Proteome of wild-type and oxaborole-resistant Pseudomonas aeruginosa PA14 in stationary phase (rows 1–194 of 777)

Wild-type Pseudomonas aeruginosa PA14 and seven independently selected mutants resistant to an oxaborole were grown in LB broth to early stationary phase, and their whole-cell proteomes were compared. Oxaboroles are boron-containing antibacterials that block leucyl-tRNA synthetase. In P. aeruginosa, resistance to many compounds can also come from mutations that switch on multidrug efflux systems.

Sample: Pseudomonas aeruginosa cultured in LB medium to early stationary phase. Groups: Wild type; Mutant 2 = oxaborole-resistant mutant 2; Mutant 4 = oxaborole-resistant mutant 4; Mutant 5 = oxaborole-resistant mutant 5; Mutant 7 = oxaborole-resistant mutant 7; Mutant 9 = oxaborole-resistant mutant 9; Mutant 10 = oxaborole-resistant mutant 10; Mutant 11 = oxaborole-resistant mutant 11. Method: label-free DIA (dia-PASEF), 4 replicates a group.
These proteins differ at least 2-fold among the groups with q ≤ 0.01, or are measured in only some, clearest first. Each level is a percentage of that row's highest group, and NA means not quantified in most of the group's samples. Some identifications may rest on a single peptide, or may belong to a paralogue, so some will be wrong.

symbol	accession	name	Wild type	Mutant 2	Mutant 4	Mutant 5	Mutant 7	Mutant 9	Mutant 10	Mutant 11
PA2813	Q9I030	Probable glutathione S-transferase	6	5	88	100	90	7	22	68
oprD	P32722	Porin D	100	99	13	13	14	96	20	11
PA2812	Q9I031	Probable ATP-binding component of ABC transporter	10	9	93	94	100	10	27	85
phzD1/phzD2	P0DPB9	Phenazine biosynthesis protein PhzD1	96	100	21	22	22	81	11	2
xenB	Q9HW45	Xenobiotic reductase	13	14	100	98	93	14	71	96
phzC1	Q7DC82	Phospho-2-dehydro-3-deoxyheptonate aldolase	96	94	24	22	26	100	15	2
chiC	Q9I1H5	chitinase	100	91	18	19	20	59	9	2
PA4714	Q9HV84	DUF411 domain-containing protein	2	1	52	31	26	NA	86	100
PA1688	G3XD03	Uncharacterized protein	100	81	16	20	21	77	8	4
cbpD	Q9I589	Chitin-binding protein CbpD	100	77	13	17	17	68	7	4
phzE1	Q7DC81	anthranilate synthase	99	100	32	30	28	93	19	4
PA2491	Q9I0Z1	Probable oxidoreductase	9	9	14	12	11	10	12	100
PA2980	Q9HZM4	UPF0434 protein PA2980	NA	NA	54	43	43	2	64	100
phzB1	O69753	Phenazine biosynthesis protein PhzB1	100	94	22	24	21	77	13	7
PA4353	Q9HW48	ACP phosphodiesterase	23	25	96	100	96	24	34	73
exsD	Q9I321	Transcriptional antiactivator ExsD	89	88	16	16	17	100	22	24
PA3726	Q9HXR6	YaeQ family protein	100	70	9	13	11	65	7	5
PA4078	Q9HWV0	Probable nonribosomal peptide synthetase	100	94	39	41	38	74	23	11
PA1464	G3XD72	Probable purine-binding chemotaxis protein	100	76	16	19	17	64	14	8
PA0122	Q9I710	Hemolysin	100	97	23	38	36	79	15	8
PA1137	Q9I4J8	Probable oxidoreductase	72	77	16	17	18	71	100	42
PA3829	Q9HXH3	Xaa-Pro dipeptidyl-peptidase-like domain-containing protein	100	86	11	12	11	59	9	7
PA1530	Q9I3I3	Transmembrane protein	100	92	18	21	23	78	25	14
ccoN1	Q9I3G3	cytochrome-c oxidase	8	7	41	40	41	12	57	100
PA4738	Q9HV61	UPF0337 protein PA4738	100	74	17	25	29	61	13	11
PA2331	Q9I1E7	Carboxymuconolactone decarboxylase-like domain-containing protein	99	92	29	32	35	100	15	13
agmR	P29369	Glycerol metabolism activator	99	100	18	21	20	62	8	11
PA4354	Q9HW47	HTH arsR-type domain-containing protein	19	15	98	96	100	21	42	80
PA1333	Q9I411	Lipoprotein	25	16	90	99	92	29	100	97
opmD	Q9HWH3	Probable outer membrane protein	100	91	10	9	9	34	NA	NA
PA0565	Q9I5X1	Carboxymuconolactone decarboxylase-like domain-containing protein	100	88	31	31	30	77	23	14
mexB	P52002	Multidrug resistance protein MexB	39	36	27	29	29	100	32	31
gcvP1	Q9I137	Glycine dehydrogenase (decarboxylating) 1	32	31	100	97	96	35	61	83
PA4651	Q9HVE1	Probable pili assembly chaperone	100	89	13	19	18	79	20	14
mucA	P38107	Sigma factor AlgU negative regulatory protein	100	72	11	11	13	58	17	10
PA3268	Q9HYX3	Probable TonB-dependent receptor	NA	10	37	34	35	15	37	100
PA0656	Q9I5R5	Probable HIT family protein	100	85	16	21	20	61	8	NA
phzG1	G3XCV4	Probable pyridoxamine 5'-phosphate oxidase	99	100	49	62	46	98	25	10
rpmF	Q9HZN4	Large ribosomal subunit protein bL32	15	11	100	98	87	16	71	97
slyD	Q9I5A3	Peptidyl-prolyl cis-trans isomerase	11	19	89	76	86	21	45	100
phzS	Q9HWG9	5-methylphenazine-1-carboxylate 1-monooxygenase	93	100	48	48	47	79	25	12
acpP2	O52658	Acyl carrier protein 2	100	95	30	28	30	70	18	22
PA3347	Q9HYP8	STAS domain-containing protein	100	78	27	31	28	70	17	15
PA4492	Q9HVS9	DUF2135 domain-containing protein	100	82	16	32	39	86	32	8
glpF	Q51389	Glycerol uptake facilitator protein	NA	6	55	55	60	20	61	100
PA3332	Q9HYR3	Uncharacterized PhzA/B-like protein PA3332	100	99	46	44	44	85	28	15
oprM	Q51487	Outer membrane protein OprM	35	36	34	32	29	100	30	29
oprN	Q9I0Y7	Multidrug efflux outer membrane protein OprN	NA	NA	90	100	97	NA	27	95
phzA2	Q9I2J9	Phenazine biosynthesis protein PhzA2	98	100	18	17	17	85	18	32
clpP2	Q9HYR9	ATP-dependent Clp protease proteolytic subunit 2	100	92	42	42	39	79	21	15
PA0318	Q9I6H3	Fumarylacetoacetase-like C-terminal domain-containing protein	13	24	100	86	77	41	80	90
PA2330	Q9I1E8	Acyl-CoA dehydrogenase/oxidase N-terminal domain-containing protein	100	86	35	40	37	92	24	21
hfq	Q9HUM0	RNA-binding protein Hfq	18	27	88	88	97	33	100	79
PA3327	Q9HYR8	Probable non-ribosomal peptide synthetase	98	100	49	51	50	89	37	22
phzM	Q9HWH2	Phenazine-1-carboxylate N-methyltransferase	85	87	57	61	60	100	31	13
gcvT2	Q9I140	aminomethyltransferase	31	31	100	93	92	35	72	96
phnC2	Q9HYL7	Phosphonates import ATP-binding protein PhnC 2	NA	11	92	100	90	NA	35	86
phnW	Q9I434	2-aminoethylphosphonate--pyruvate transaminase	17	NA	88	79	100	24	21	64
lasA	P14789	Protease LasA	100	87	39	40	45	94	10	7
PA2453	Q9I129	Lipoprotein YgdI/YgdR-like SH3-like domain-containing protein	NA	10	79	65	55	27	100	98
mexE	Q9I0Y9	Resistance-Nodulation-Cell Division (RND) multidrug efflux membrane fusion protein MexE	41	100	72	72	75	NA	23	74
metE	P57703	5-methyltetrahydropteroyltriglutamate--homocysteine methyltransferase	100	81	25	23	25	52	23	18
PA4132	Q9HWP9	HTH gntR-type domain-containing protein	87	100	41	46	44	83	32	24
mgtA	Q9HUY5	Magnesium-transporting ATPase, P-type 1	100	90	19	14	21	66	14	22
algH	Q9RQ16	UPF0301 protein AlgH	79	74	25	26	NA	100	91	14
trpI	P11720	HTH-type transcriptional regulator TrpI	NA	NA	63	63	62	11	69	100
hcnB	Q9I1S2	Hydrogen cyanide synthase subunit HcnB	95	100	49	50	49	91	50	26
bauA	Q9I700	Beta-alanine--pyruvate aminotransferase	100	92	32	32	30	82	29	24
phzA1	Q9HWH1	Phenazine biosynthesis protein PhzA1	92	100	16	16	18	85	17	NA
mexF	Q9I0Y8	Efflux pump membrane transporter	NA	NA	95	96	86	NA	36	100
PA1658	Q9I367	Type VI secretion system contractile sheath large subunit	97	100	22	28	23	66	45	24
mexA	P52477	Multidrug resistance protein MexA	40	39	33	37	35	100	42	39
rpoZ	Q9HTM1	DNA-directed RNA polymerase subunit omega	13	11	9	8	13	16	12	100
PA2090	Q9I225	Luciferase-like domain-containing protein	100	96	13	NA	19	61	21	27
PA3404	Q9HYK0	Probable outer membrane protein	NA	8	81	57	71	19	67	100
gcvH2	Q9HTX6	Glycine cleavage system H protein 2	100	78	27	35	29	68	31	31
PA1673	Q9I352	Bacteriohemerythrin	95	94	44	41	40	100	73	52
PA2363	Q9I1B6	Type VI secretion system baseplate subunit TssK	100	91	31	25	32	64	22	19
PA4639	Q9HVF2	Lipoprotein	20	22	98	100	91	27	85	93
PA1817	Q9I2S8	SnoaL-like domain-containing protein	100	94	31	41	36	69	54	18
PA2329	Q9I1E9	Probable ATP-binding component of ABC transporter	96	100	52	48	47	83	40	26
PA1216	Q9I4C2	Methyltransferase domain-containing protein	99	100	35	38	34	76	30	25
PA4739	Q9HV60	BON domain-containing protein	100	80	32	41	37	87	26	11
PA2946	Q9HZQ1	Cobalt transporter	28	17	41	62	79	57	100	96
ccoP1	Q9I3G5	Cbb3-type cytochrome c oxidase subunit	34	37	93	77	86	38	71	100
dht	Q9I676	D-hydantoinase/dihydropyrimidinase	100	78	47	41	46	77	31	18
nrdJb	Q9HT77	ribonucleoside-diphosphate reductase	98	100	36	34	35	73	32	18
erpA	Q9I5Q6	Iron-sulfur cluster insertion protein ErpA	17	19	61	74	66	33	97	100
PA2542	Q9I0U2	Translocation/assembly module TamB	100	59	9	15	11	48	NA	30
PA3676	Q9HXW4	Probable Resistance-Nodulation-Cell Division (RND) efflux transporter	95	100	44	44	47	69	56	27
PA0057	Q9I775	Metallo-beta-lactamase domain-containing protein	90	100	28	29	33	84	24	23
moaB1	Q9HX98	Molybdenum cofactor biosynthesis protein B	17	31	20	41	43	19	73	100
glpD	P52111	Glycerol-3-phosphate dehydrogenase	32	39	69	59	63	40	98	100
PA3328	Q9HYR7	Probable FAD-dependent monooxygenase	92	100	50	54	58	94	43	24
phzH	Q9I781	asparagine synthase (glutamine-hydrolyzing)	100	100	29	20	20	70	24	16
PA2544	Q9I0U0	N-acetyltransferase domain-containing protein	100	90	45	46	43	81	25	17
mcpB	Q9I6V6	Methyl-accepting chemotaxis protein McpB	100	93	41	48	50	83	29	24
PA1914	Q9I2J0	DUF2599 domain-containing protein	84	100	21	17	18	60	14	NA
estA	O33407	Esterase EstA	100	97	43	46	48	93	49	39
PA1404	Q9I3U0	Uncharacterized protein	100	86	17	21	22	57	23	NA
ladS	Q9HX42	histidine kinase	93	100	21	24	29	91	25	NA
phzF1	O69754	Trans-2,3-dihydro-3-hydroxyanthranilate isomerase	100	98	16	24	21	86	24	NA
phzB2	Q9S508	Phenazine biosynthesis protein PhzB2	100	69	13	15	NA	58	18	NA
PA0588	Q9I5U9	PrkA AAA domain-containing protein	100	92	59	59	58	80	30	33
PA1660	Q9I365	Type VI secretion system baseplate subunit TssF	100	86	39	29	28	80	42	17
rplP	Q9HWE2	Large ribosomal subunit protein uL16	29	29	46	49	54	42	100	85
PA1470	Q9I3P2	Probable short-chain dehydrogenase	23	25	49	52	66	48	68	100
PA2069	Q9I246	Probable carbamoyl transferase	100	91	21	21	21	71	19	NA
PA0540	Q9I5Z6	MAPEG family protein	96	100	44	42	48	66	24	26
mmsA	P28810	Methylmalonate-semialdehyde dehydrogenase [acylating]	94	86	47	52	42	100	25	17
PA5220	Q9HTX0	Uncharacterized protein	79	100	42	39	39	93	36	21
proC	P22008	Pyrroline-5-carboxylate reductase	20	44	79	87	100	49	97	94
pscB	Q9I320	Type III export apparatus protein	79	90	NA	NA	NA	100	17	NA
PA0446	Q9I672	CoA transferase	48	52	32	37	39	53	100	81
PA5028	Q9HUE1	AAA domain-containing protein	100	72	32	33	36	74	22	19
PA5055	G3XD27	Gamma-butyrobetaine hydroxylase-like N-terminal domain-containing protein	84	89	57	70	66	100	41	23
dauA	Q9HXE3	FAD-dependent catabolic D-arginine dehydrogenase DauA	NA	NA	96	71	71	20	86	100
mscL	Q9HVH7	Large-conductance mechanosensitive channel	100	86	34	39	48	75	20	20
PA4319	Q9HW82	Stage II sporulation protein M	23	NA	98	89	75	NA	99	100
PA4643	Q9HVE9	Secreted protein	81	79	14	35	21	93	100	44
wspB	Q9HXT4	CheW-like domain-containing protein	96	79	23	20	NA	100	21	NA
PA5178	Q9HU11	Peptidoglycan-binding protein LysM	100	91	24	29	31	78	27	32
amiB	Q51416	ATP-dependent protease ATP-binding subunit-like protein AmiB	36	32	86	89	100	41	29	59
PA2021	Q9I293	DUF3203 family protein	100	92	29	30	30	58	27	24
PA3329	Q9HYR6	Phthiocerol/phthiodiolone dimycocerosyl transferase	95	100	49	56	53	85	39	23
PA2171	Q9I1U4	Hemerythrin-like domain-containing protein	100	83	51	38	42	84	38	20
PA4975	Q9HUJ0	NAD(P)H quinone oxidoreductase	NA	21	70	74	75	43	82	100
exsB	P26994	Type 3 secretion system pilotin	71	74	NA	NA	NA	100	15	NA
PA5234	Q9HTV6	Probable oxidoreductase	NA	27	100	92	81	33	63	82
PA1358	Q9I3Y6	PhnB-like domain-containing protein	100	82	61	54	47	79	24	20
PA2433	Q9I149	Secreted protein	94	86	63	66	59	100	29	23
ampDh3	Q9I5D1	N-acetylmuramoyl-L-alanine amidase	100	97	48	48	42	79	52	40
hcnC	G3XD12	Hydrogen cyanide synthase subunit HcnC	96	100	46	43	49	88	46	34
katE	Q9I1W8	Catalase HPII	99	96	53	46	51	100	41	23
PA3170	Q9HZ64	Amidohydrolase-related domain-containing protein	29	48	86	98	89	60	100	81
anr	P23926	Transcriptional activator protein anr	31	31	66	89	85	41	100	99
PA4357	Q9HW44	Transcriptional regulator HTH-type FeoC domain-containing protein	100	82	48	55	56	98	46	22
trpG	P20576	Anthranilate synthase component 2	31	28	68	70	70	56	91	100
fumC2	Q51404	Fumarate hydratase class II 2	100	92	35	37	46	99	34	43
PA3694	Q9HXU6	Lipoprotein	18	NA	95	85	60	100	76	84
PA3618	Q9HY10	Nicotinamide-nucleotide amidohydrolase PncC	100	60	22	27	18	91	53	31
PA0444	Q9I673	N-carbamoyl-beta-alanine amidohydrolase	96	95	56	59	58	100	29	25
PA3678	Q9HXW2	Probable transcriptional regulator	100	97	52	53	56	87	70	42
glcE	Q9HTK4	Glycolate oxidase subunit GlcE	100	86	48	39	30	76	29	17
rbsA	Q9I2F7	Ribose transport protein RbsA	98	100	49	47	48	85	40	26
pcrH	Q9I325	Regulatory protein PcrH	66	70	NA	NA	NA	100	20	NA
PA1662	Q9I363	Probable ClpA/B-type protease	95	100	41	48	44	83	50	40
PA5530	Q9HT43	Probable MFS dicarboxylate transporter	NA	NA	12	10	11	NA	57	100
PA3922	Q9HX91	Uncharacterized protein PA3922	100	86	41	49	53	86	37	28
PA5381	Q9HTI3	Uncharacterized protein	100	91	51	59	53	78	40	22
PA0269	Q9I6M1	Carboxymuconolactone decarboxylase-like domain-containing protein	100	87	50	57	58	87	48	37
rpsH	Q9HWE9	Small ribosomal subunit protein uS8	30	40	78	70	72	39	97	100
PA0484	Q9I634	Glycine cleavage system transcriptional repressor	67	76	46	55	85	100	33	27
PA4049	Q9HWX9	Solute-binding protein family 3/N-terminal domain-containing protein	100	77	51	35	46	82	19	18
rpsK	Q9HWF8	Small ribosomal subunit protein uS11	27	27	63	65	71	41	100	84
PA0788	Q9I5F0	peptidoglycan glycosyltransferase	100	100	45	55	60	92	40	29
rplC	Q9HWD5	Large ribosomal subunit protein uL3	22	30	59	64	66	38	100	93
PA3753	P40882	Uncharacterized protein PA3753	34	40	74	61	54	50	80	100
brlR	Q9HUT5	Transcriptional regulator BrlR	87	69	35	45	50	100	33	35
fadB	Q9HZJ2	Fatty acid oxidation complex subunit alpha	44	42	100	89	94	48	72	98
ispA	Q9HWY4	Geranyltranstransferase	NA	NA	67	52	44	13	66	100
glgE	Q9I1W4	Alpha-1,4-glucan:maltose-1-phosphate maltosyltransferase	100	90	44	46	56	85	30	31
PA1995	Q9I2B4	MmcQ/YjbR family DNA-binding protein	100	88	50	59	56	90	46	34
wspC	Q9HXT5	Probable biofilm formation methyltransferase WspC	100	87	42	48	42	87	87	35
PA1160	Q9I4H7	Uncharacterized protein	39	50	100	82	89	51	67	96
PA3234	Q9HZ06	Probable sodium:solute symporter	NA	NA	23	40	42	NA	71	100
rbsB	Q9I2F8	D-ribose/D-allose-binding protein	80	90	35	40	42	100	71	50
PA3306	Q9HYT8	Fe2OG dioxygenase domain-containing protein	19	36	86	89	100	57	66	95
iscR	Q9HXI7	IscR	15	NA	41	47	54	26	100	58
glyA1	Q9HTE9	Serine hydroxymethyltransferase 1	47	39	96	100	95	53	48	72
PA3908	Q9HXA5	Immunity protein 52 domain-containing protein	100	94	43	50	57	80	43	31
pqsC	Q9I4X1	2-heptyl-4(1H)-quinolone synthase subunit PqsC	100	88	51	46	50	74	71	37
PA4463	Q9HVV5	Ribosome hibernation promoting factor	100	72	21	29	31	61	38	38
PA4426	Q9HVY9	BON domain-containing protein	34	35	92	100	100	58	90	88
phaC2	G3XCZ9	Poly(3-hydroxyalkanoic acid) synthase 2	100	93	62	60	57	80	40	28
PA0586	Q9I5V1	SpoVR family protein	100	99	53	55	50	76	30	19
speH	Q9HV35	S-adenosylmethionine decarboxylase proenzyme	34	38	100	89	89	31	51	92
PA5378	Q9HTI6	ABC-type glycine betaine transport system substrate-binding domain-containing protein	100	90	37	41	40	80	33	30
PA4703	Q9HV94	TfoX C-terminal domain-containing protein	100	84	43	31	43	69	14	NA
PA0961	Q9I4Z8	Probable cold-shock protein	100	99	30	36	33	93	35	35
bauD	Q9I703	Probable GABA permease	73	100	35	20	30	60	19	35
PA2793	Q9I050	Lipoprotein	100	65	38	41	29	65	66	52
nirQ	Q51481	Denitrification regulatory protein NirQ	99	92	100	90	91	85	46	50
iscA	Q9HXJ0	Iron-binding protein IscA	30	18	38	55	95	45	100	46
PA0816	Q9I5C3	Probable transcriptional regulator	100	NA	NA	13	NA	45	25	32
putP	Q9I5F5	Sodium/proline symporter	23	27	86	83	74	44	96	100
pal	Q9I4Z4	Peptidoglycan-associated lipoprotein	40	42	100	75	69	45	86	86
PA1926	Q9I2H8	YcaO domain-containing protein	NA	NA	32	15	28	NA	77	100
glpE	Q9I5U8	Thiosulfate sulfurtransferase GlpE	NA	NA	21	70	100	31	74	99
sdhD	Q9I3D6	Succinate dehydrogenase hydrophobic membrane anchor subunit	20	23	43	91	100	47	87	56
estX	Q9I2W8	EstX	35	26	67	64	59	34	79	100
holA	Q9HX31	DNA polymerase III subunit delta	29	35	72	73	86	58	88	100
PA3045	Q9HZG3	Probable two-component response regulator	100	100	30	37	35	96	35	49
PA4873	Q9HUU0	Probable heat-shock protein	29	27	23	77	90	42	100	89

Mutants 4, 5, 7 and 11 show the same shift, and mutant 10 shows part of it. The PA2812 ABC transporter component and PA2813 glutathione S-transferase, xenobiotic reductase XenB and PA4353/PA4354 rise, while porin OprD, phenazine biosynthesis enzymes (PhzB1, PhzC1, PhzD1, PhzE1), chitinase and CbpD fall. This resembles activation of the MexT regulon, which drives MexEF-OprN efflux and represses OprD. Mutants 2 and 9 look much like the wild type, so the mutants probably differ in how they resist, and each is a separate clone.